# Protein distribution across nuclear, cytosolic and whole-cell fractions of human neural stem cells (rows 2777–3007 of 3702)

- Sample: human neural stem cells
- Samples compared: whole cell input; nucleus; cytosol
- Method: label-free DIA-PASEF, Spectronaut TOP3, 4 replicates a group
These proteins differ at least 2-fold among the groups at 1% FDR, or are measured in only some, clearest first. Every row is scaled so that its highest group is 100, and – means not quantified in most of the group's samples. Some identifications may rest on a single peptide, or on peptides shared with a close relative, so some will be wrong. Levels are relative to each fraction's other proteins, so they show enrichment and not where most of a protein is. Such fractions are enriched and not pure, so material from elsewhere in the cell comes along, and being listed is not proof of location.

| Gene | Description | whole cell input | nucleus | cytosol |
| --- | --- | --- | --- | --- |
| PRRC2B | Protein PRRC2B | 82 | 36 | 100 |
| PLBD2 | Putative phospholipase B-like 2 | 99 | 32 | 100 |
| SARDH | Sarcosine dehydrogenase, mitochondrial | 85 | 36 | 100 |
| FAIM | Fas apoptotic inhibitory molecule 1 | 100 | 38 | 82 |
| ZFR | Zinc finger RNA-binding protein | 37 | 100 | 46 |
| NLK | Serine/threonine-protein kinase NLK | 32 | 100 | 47 |
| HYOU1 | Hypoxia up-regulated protein 1 | 93 | 40 | 100 |
| FKBP7 | Peptidyl-prolyl cis-trans isomerase FKBP7 | 86 | 33 | 100 |
| HARS2 | Histidine--tRNA ligase, mitochondrial | 91 | 40 | 100 |
| ASXL2 | Putative Polycomb group protein ASXL2 | 56 | 100 | 44 |
| NFU1 | NFU1 iron-sulfur cluster scaffold homolog, mitochondrial | 88 | 37 | 100 |
| ENPP1 | Ectonucleotide pyrophosphatase/phosphodiesterase family member 1 | 51 | 100 | 41 |
| CCT8 | T-complex protein 1 subunit theta | 91 | 42 | 100 |
| PPID | Peptidyl-prolyl cis-trans isomerase D | 91 | 38 | 100 |
| DDX1 | ATP-dependent RNA helicase DDX1 | 51 | 100 | 50 |
| CASTOR2 | Cytosolic arginine sensor for mTORC1 subunit 2 | 76 | 38 | 100 |
| NFKBIL1 | NF-kappa-B inhibitor-like protein 1 | 60 | 100 | 39 |
| AFAP1 | Actin filament-associated protein 1 | 43 | 100 | 33 |
| ATR | Serine/threonine-protein kinase ATR | 75 | 39 | 100 |
| CFAP45 | Cilia- and flagella-associated protein 45 | 28 | 100 | 38 |
| ZYG11B | Protein zyg-11 homolog B | 82 | 30 | 100 |
| STRN4 | Striatin-4 | 93 | 49 | 100 |
| SEC24A | Protein transport protein Sec24A | 79 | 38 | 100 |
| NNAT | Neuronatin | 69 | 100 | 33 |
| MXD4 | Max dimerization protein 4 | 36 | 100 | – |
| PHYHD1 | Phytanoyl-CoA dioxygenase domain-containing protein 1 | 88 | 39 | 100 |
| GPSM1 | G-protein-signaling modulator 1 | 80 | 41 | 100 |
| KIAA1549 | UPF0606 protein KIAA1549 | 53 | 100 | 38 |
| MTPN | Myotrophin | 100 | 33 | 100 |
| LDHB | L-lactate dehydrogenase B chain | 98 | 36 | 100 |
| TSC22D1 | TSC22 domain family protein 1 | 84 | 34 | 100 |
| MAN2B1 | Lysosomal alpha-mannosidase | 90 | 33 | 100 |
| TRPM4 | Transient receptor potential cation channel subfamily M member 4 | 43 | 100 | 32 |
| RANBP6 | Ran-binding protein 6 | 78 | 47 | 100 |
| FIGNL2 | Fidgetin-like protein 2 | 90 | 35 | 100 |
| HELZ | Probable helicase with zinc finger domain | 82 | 41 | 100 |
| CAMLG | Guided entry of tail-anchored proteins factor CAMLG | 59 | 100 | 45 |
| SLX4 | Structure-specific endonuclease subunit SLX4 | 41 | 100 | 30 |
| RETREG2 | Reticulophagy regulator 2 | 76 | 32 | 100 |
| NIFK | MKI67 FHA domain-interacting nucleolar phosphoprotein | 39 | 100 | 44 |
| OGG1 | N-glycosylase/DNA lyase | 50 | 100 | 39 |
| COA7 | Cytochrome c oxidase assembly factor 7 | 100 | 41 | 99 |
| GON7 | EKC/KEOPS complex subunit GON7 | 83 | 35 | 100 |
| MACROD1 | ADP-ribose glycohydrolase MACROD1 | 85 | 40 | 100 |
| THOC7 | THO complex subunit 7 | 34 | 100 | 46 |
| RNMT | mRNA cap guanine-N(7) methyltransferase | 54 | 100 | 44 |
| PTPN9 | Tyrosine-protein phosphatase non-receptor type 9 | 85 | 46 | 100 |
| USP15 | Ubiquitin carboxyl-terminal hydrolase 15 | 85 | 37 | 100 |
| CCT2 | T-complex protein 1 subunit beta | 89 | 41 | 100 |
| ACTR1A | Alpha-centractin | 88 | 44 | 100 |
| SPAG5 | Sperm-associated antigen 5 | 75 | 44 | 100 |
| SSBP3 | Single-stranded DNA-binding protein 3 | 53 | 100 | 46 |
| IREB2 | Iron-responsive element-binding protein 2 | 89 | 43 | 100 |
| CRTC1 | CREB-regulated transcription coactivator 1 | 94 | 37 | 100 |
| DENND4C | DENN domain-containing protein 4C | 86 | 43 | 100 |
| ZNF446 | Zinc finger protein 446 | 42 | 100 | 36 |
| ZNF205 | Transcriptional repressor RHIT | 77 | 100 | 30 |
| MCM3 | DNA replication licensing factor MCM3 | 94 | 42 | 100 |
| CNNM4 | Metal transporter CNNM4 | 47 | 100 | 36 |
| MSI1 | RNA-binding protein Musashi homolog 1 | 57 | 100 | 47 |
| DCTN5 | Dynactin subunit 5 | 88 | 47 | 100 |
| NPM1 | Nucleophosmin | 50 | 100 | 46 |
| CPSF4 | Cleavage and polyadenylation specificity factor subunit 4 | 47 | 100 | 35 |
| DBI | Acyl-CoA-binding protein | 74 | 32 | 100 |
| NIPSNAP3A | Protein NipSnap homolog 3A | 100 | 39 | 99 |
| ZNF584 | Zinc finger protein 584 | 53 | 100 | 34 |
| DCAF8 | DDB1- and CUL4-associated factor 8 | 75 | 36 | 100 |
| COPB2 | Coatomer subunit beta' | 91 | 43 | 100 |
| NOP14 | Nucleolar protein 14 | 41 | 100 | 38 |
| LSM12 | Protein LSM12 | 85 | 44 | 100 |
| LARP4 | La-related protein 4 | 100 | 47 | 99 |
| NUDT16L1 | Tudor-interacting repair regulator protein | 45 | 100 | 37 |
| SLC30A1 | Proton-coupled zinc antiporter SLC30A1 | 59 | 100 | 37 |
| POMP | Proteasome maturation protein | 80 | 31 | 100 |
| AP5B1 | AP-5 complex subunit beta-1 | 79 | 38 | 100 |
| N4BP2L2 | NEDD4-binding protein 2-like 2 | 54 | 100 | 38 |
| MPP7 | MAGUK p55 subfamily member 7 | 49 | 100 | 36 |
| CAB39 | Calcium-binding protein 39 | 86 | 39 | 100 |
| TAF9 | Transcription initiation factor TFIID subunit 9 | 43 | 100 | 33 |
| DHRS1 | Dehydrogenase/reductase SDR family member 1 | 100 | 39 | 92 |
| AVEN | Cell death regulator Aven | 96 | 45 | 100 |
| GSPT2 | Eukaryotic peptide chain release factor GTP-binding subunit ERF3B | 83 | 45 | 100 |
| WDR6 | tRNA (34-2'-O)-methyltransferase regulator WDR6 | 42 | 100 | 40 |
| REXO1 | RNA exonuclease 1 homolog | 43 | 100 | 49 |
| STK33 | Serine/threonine-protein kinase 33 | 81 | 41 | 100 |
| NT5DC3 | 5'-nucleotidase domain-containing protein 3 | 80 | 39 | 100 |
| PLAGL2 | Zinc finger protein PLAGL2 | 53 | 100 | 39 |
| VANGL2 | Vang-like protein 2 | 50 | 100 | 41 |
| TMX4 | Thioredoxin-related transmembrane protein 4 | 54 | 100 | 36 |
| AVL9 | Late secretory pathway protein AVL9 homolog | 79 | 39 | 100 |
| THY1 | Thy-1 membrane glycoprotein | 46 | 100 | 42 |
| CDH10 | Cadherin-10 | 48 | 100 | 40 |
| PEX7 | Peroxisomal targeting signal 2 receptor | 49 | 100 | 38 |
| C1orf50 | Uncharacterized protein C1orf50 | 71 | 34 | 100 |
| GIT2 | ARF GTPase-activating protein GIT2 | 85 | 43 | 100 |
| ABLIM1 | Actin-binding LIM protein 1 | 42 | 100 | 43 |
| TTI1 | TELO2-interacting protein 1 homolog | 84 | 44 | 100 |
| ZNF511 | Zinc finger protein 511 | 85 | 37 | 100 |
| SCAMP4 | Secretory carrier-associated membrane protein 4 | 62 | 100 | 42 |
| CUTA | Protein CutA | 80 | 40 | 100 |
| GOLGA7 | Golgin subfamily A member 7 | 49 | 100 | 39 |
| ZNF330 | Zinc finger protein 330 | 70 | 36 | 100 |
| CNEP1R1 | Nuclear envelope phosphatase-regulatory subunit 1 | 77 | 100 | 43 |
| HNRNPF | Heterogeneous nuclear ribonucleoprotein F | 53 | 100 | 41 |
| ATP6V1D | V-type proton ATPase subunit D | 91 | 45 | 100 |
| PDLIM5 | PDZ and LIM domain protein 5 | 85 | 37 | 100 |
| EIF5B | Eukaryotic translation initiation factor 5B | 46 | 100 | 45 |
| BIN1 | Myc box-dependent-interacting protein 1 | 76 | 43 | 100 |
| RAI14 | Ankycorbin | 45 | 100 | 37 |
| RAP2A | Ras-related protein Rap-2a | 53 | 100 | 43 |
| TCEANC2 | Transcription elongation factor A N-terminal and central domain-containing protein 2 | 54 | 100 | 46 |
| CCAR1 | Cell division cycle and apoptosis regulator protein 1 | 46 | 100 | 40 |
| GSTZ1 | Maleylacetoacetate isomerase | 91 | 38 | 100 |
| UTP3 | Something about silencing protein 10 | 51 | 100 | 37 |
| N4BP1 | NEDD4-binding protein 1 | 95 | 39 | 100 |
| CDH24 | Cadherin-24 | 70 | 100 | 45 |
| ARRB1 | Beta-arrestin-1 | 76 | 37 | 100 |
| PTPN11 | Tyrosine-protein phosphatase non-receptor type 11 | 91 | 44 | 100 |
| ACOT9 | Acyl-coenzyme A thioesterase 9, mitochondrial | 98 | 41 | 100 |
| DDX19A | ATP-dependent RNA helicase DDX19A | 93 | 43 | 100 |
| SLC39A14 | Metal cation symporter ZIP14 | 54 | 100 | 36 |
| UNG | Uracil-DNA glycosylase | 47 | 100 | 53 |
| PPIL2 | RING-type E3 ubiquitin-protein ligase PPIL2 | 45 | 100 | 46 |
| ZNF513 | Zinc finger protein 513 | 40 | 100 | – |
| OXNAD1 | Oxidoreductase NAD-binding domain-containing protein 1 | 100 | 46 | 100 |
| DHX15 | ATP-dependent RNA helicase DHX15 | 49 | 100 | 45 |
| KIRREL2 | Kin of IRRE-like protein 2 | 40 | 100 | 35 |
| BCR | Breakpoint cluster region protein | 90 | 46 | 100 |
| GLDC | Glycine dehydrogenase (decarboxylating), mitochondrial | 94 | 43 | 100 |
| LZTS3 | Leucine zipper putative tumor suppressor 3 | 40 | 100 | 37 |
| EIF2B3 | Translation initiation factor eIF2B subunit gamma | 84 | 39 | 100 |
| RPGR | X-linked retinitis pigmentosa GTPase regulator | 98 | 31 | 100 |
| GCLM | Glutamate--cysteine ligase regulatory subunit | 96 | 39 | 100 |
| CLPTM1L | Lipid scramblase CLPTM1L | 65 | 100 | 44 |
| ELP5 | Elongator complex protein 5 | 83 | 39 | 100 |
| ZNF354C | Zinc finger protein 354C | 53 | 100 | 36 |
| EIF1AD | Probable RNA-binding protein EIF1AD | 100 | 35 | 100 |
| SLC16A1 | Monocarboxylate transporter 1 | 63 | 100 | 40 |
| INTS9 | Integrator complex subunit 9 | 47 | 100 | 43 |
| AGPAT1 | 1-acyl-sn-glycerol-3-phosphate acyltransferase alpha | 53 | 100 | 42 |
| LEO1 | RNA polymerase-associated protein LEO1 | 44 | 100 | 36 |
| DHX33 | ATP-dependent RNA helicase DHX33 | 39 | 100 | 42 |
| GIT1 | ARF GTPase-activating protein GIT1 | 88 | 48 | 100 |
| UBE2M | NEDD8-conjugating enzyme Ubc12 | 97 | 38 | 100 |
| RPL26L1 | Ribosomal protein uL24-like | 72 | 44 | 100 |
| CNOT7 | CCR4-NOT transcription complex subunit 7 | 82 | 49 | 100 |
| CEMIP2 | Cell surface hyaluronidase CEMIP2 | 61 | 100 | 36 |
| TBC1D7 | TBC1 domain family member 7 | 67 | 38 | 100 |
| ITGA5 | Integrin alpha-5 | 58 | 100 | 45 |
| DPYSL5 | Dihydropyrimidinase-related protein 5 | 100 | 40 | 100 |
| KIFC1 | Kinesin-like protein KIFC1 | 44 | 100 | 43 |
| PACS2 | Phosphofurin acidic cluster sorting protein 2 | 45 | 100 | 52 |
| CSTF3 | Cleavage stimulation factor subunit 3 | 40 | 100 | 33 |
| MRRF | Ribosome-recycling factor, mitochondrial | 46 | 100 | 43 |
| BRMS1L | Breast cancer metastasis-suppressor 1-like protein | 51 | 100 | 36 |
| PTP4A1 | Protein tyrosine phosphatase type IVA 1 | 69 | 100 | 38 |
| QRICH1 | Transcriptional regulator QRICH1 | 80 | 43 | 100 |
| ITGAV | Integrin alpha-V | 57 | 100 | 41 |
| ESRRA | Steroid hormone receptor ERR1 | 39 | 100 | – |
| WDR54 | WD repeat-containing protein 54 | 73 | 38 | 100 |
| GNS | N-acetylglucosamine-6-sulfatase | 91 | 39 | 100 |
| DYNC2LI1 | Cytoplasmic dynein 2 light intermediate chain 1 | 86 | 43 | 100 |
| ARHGAP22 | Rho GTPase-activating protein 22 | 44 | 100 | 37 |
| GRK2 | Beta-adrenergic receptor kinase 1 | 74 | 39 | 100 |
| TCTN1 | Tectonic-1 | 71 | 100 | 45 |
| MRPL3 | Large ribosomal subunit protein uL3m | 88 | 37 | 100 |
| LAMP2 | Lysosome-associated membrane glycoprotein 2 | 89 | 42 | 100 |
| ABHD11 | sn-1-specific diacylglycerol lipase ABHD11 | 88 | 37 | 100 |
| HMGCL | Hydroxymethylglutaryl-CoA lyase, mitochondrial | 80 | 39 | 100 |
| RBAK | RB-associated KRAB zinc finger protein | 50 | 100 | 43 |
| HTT | Huntingtin | 85 | 43 | 100 |
| TRAF6 | TNF receptor-associated factor 6 | 81 | 42 | 100 |
| TAX1BP1 | Tax1-binding protein 1 | 96 | 35 | 100 |
| MYH10 | Myosin-10 | 34 | 100 | 60 |
| CEP89 | Centrosomal protein of 89 kDa | 39 | 100 | 48 |
| CHMP7 | Charged multivesicular body protein 7 | 91 | 43 | 100 |
| PPP1R12A | Protein phosphatase 1 regulatory subunit 12A | 45 | 100 | 37 |
| TBCC | Tubulin-specific chaperone C | 84 | 40 | 100 |
| PFDN4 | Prefoldin subunit 4 | 92 | 42 | 100 |
| RBM6 | RNA-binding protein 6 | 68 | 100 | 42 |
| GGA3 | ADP-ribosylation factor-binding protein GGA3 | 84 | 42 | 100 |
| ELP4 | Elongator complex protein 4 | 92 | 42 | 100 |
| FCHO2 | F-BAR domain only protein 2 | 79 | 41 | 100 |
| RC3H1 | Roquin-1 | 39 | 100 | 46 |
| DENND6A | Protein DENND6A | 50 | 100 | 46 |
| TRERF1 | Transcriptional-regulating factor 1 | 40 | 100 | 32 |
| CLPX | ATP-dependent clpX-like chaperone, mitochondrial | 91 | 49 | 100 |
| UNC13B | Protein unc-13 homolog B | 82 | 43 | 100 |
| EIF1 | Eukaryotic translation initiation factor 1 | 42 | 100 | 53 |
| PPP2R3C | Serine/threonine-protein phosphatase 2A regulatory subunit B'' subunit gamma | 45 | 100 | 54 |
| PIGM | GPI alpha-1,4-mannosyltransferase I, catalytic subunit | 64 | 100 | 39 |
| SMYD4 | Protein-lysine N-methyltransferase SMYD4 | 74 | 38 | 100 |
| E2F3 | Transcription factor E2F3 | 48 | 100 | 33 |
| TXNDC5 | Thioredoxin domain-containing protein 5 | 97 | 36 | 100 |
| MAL2 | Protein MAL2 | 47 | 100 | 31 |
| DHRS11 | Dehydrogenase/reductase SDR family member 11 | 82 | 40 | 100 |
| YPEL5 | Protein yippee-like 5 | 86 | 41 | 100 |
| TMEM35A | Novel acetylcholine receptor chaperone | 73 | 100 | 45 |
| HECTD2 | Probable E3 ubiquitin-protein ligase HECTD2 | 92 | 42 | 100 |
| CRKL | Crk-like protein | 89 | 38 | 100 |
| RTN3 | Reticulon-3 | 95 | 44 | 100 |
| GDI2 | Rab GDP dissociation inhibitor beta | 98 | 39 | 100 |
| ABCG2 | Broad substrate specificity ATP-binding cassette transporter ABCG2 | 37 | 100 | 46 |
| NUBPL | Iron-sulfur cluster transfer protein NUBPL | 100 | 43 | 94 |
| PYM1 | Partner of Y14 and mago | 78 | 43 | 100 |
| NIPSNAP2 | Protein NipSnap homolog 2 | 83 | 42 | 100 |
| ATP6V1A | V-type proton ATPase catalytic subunit A | 87 | 42 | 100 |
| CXorf38 | Uncharacterized protein CXorf38 | 77 | 46 | 100 |
| SKIDA1 | SKI/DACH domain-containing protein 1 | 40 | 100 | 49 |
| POLE3 | DNA polymerase epsilon subunit 3 | 47 | 100 | 47 |
| CYP4B1 | Cytochrome P450 4B1 | 32 | 100 | 31 |
| ANXA7 | Annexin A7 | 94 | 37 | 100 |
| GJC1 | Gap junction gamma-1 protein | 41 | 100 | 43 |
| VPS18 | Vacuolar protein sorting-associated protein 18 homolog | 79 | 43 | 100 |
| STON1 | Stonin-1 | 68 | 41 | 100 |
| LIG1 | DNA ligase 1 | 84 | 42 | 100 |
| WASHC3 | WASH complex subunit 3 | 90 | 46 | 100 |
| TMX3 | Protein disulfide-isomerase TMX3 | 62 | 100 | 47 |
| MAN1B1 | Endoplasmic reticulum mannosyl-oligosaccharide 1,2-alpha-mannosidase | 76 | 43 | 100 |
| S100A13 | Protein S100-A13 | 100 | 35 | 90 |
| MAP1LC3A | Microtubule-associated protein 1 light chain 3 alpha | 41 | 100 | 39 |
| SLC12A2 | Solute carrier family 12 member 2 | 48 | 100 | 36 |
| TKFC | Triokinase/FMN cyclase | 96 | 39 | 100 |
| UBFD1 | Ubiquitin domain-containing protein UBFD1 | 91 | 32 | 100 |
| ZC4H2 | Zinc finger C4H2 domain-containing protein | 57 | 100 | 45 |
| SLC5A6 | Sodium-dependent multivitamin transporter | 41 | 100 | 31 |
| ZSCAN26 | Zinc finger and SCAN domain-containing protein 26 | 61 | 100 | 37 |
| CNOT6 | CCR4-NOT transcription complex subunit 6 | 83 | 37 | 100 |
| HEXB | Beta-hexosaminidase subunit beta | 88 | 34 | 100 |
| PDP1 | [Pyruvate dehydrogenase [acetyl-transferring]]-phosphatase 1, mitochondrial | 84 | 38 | 100 |
| SEMA4C | Semaphorin-4C | 49 | 100 | 35 |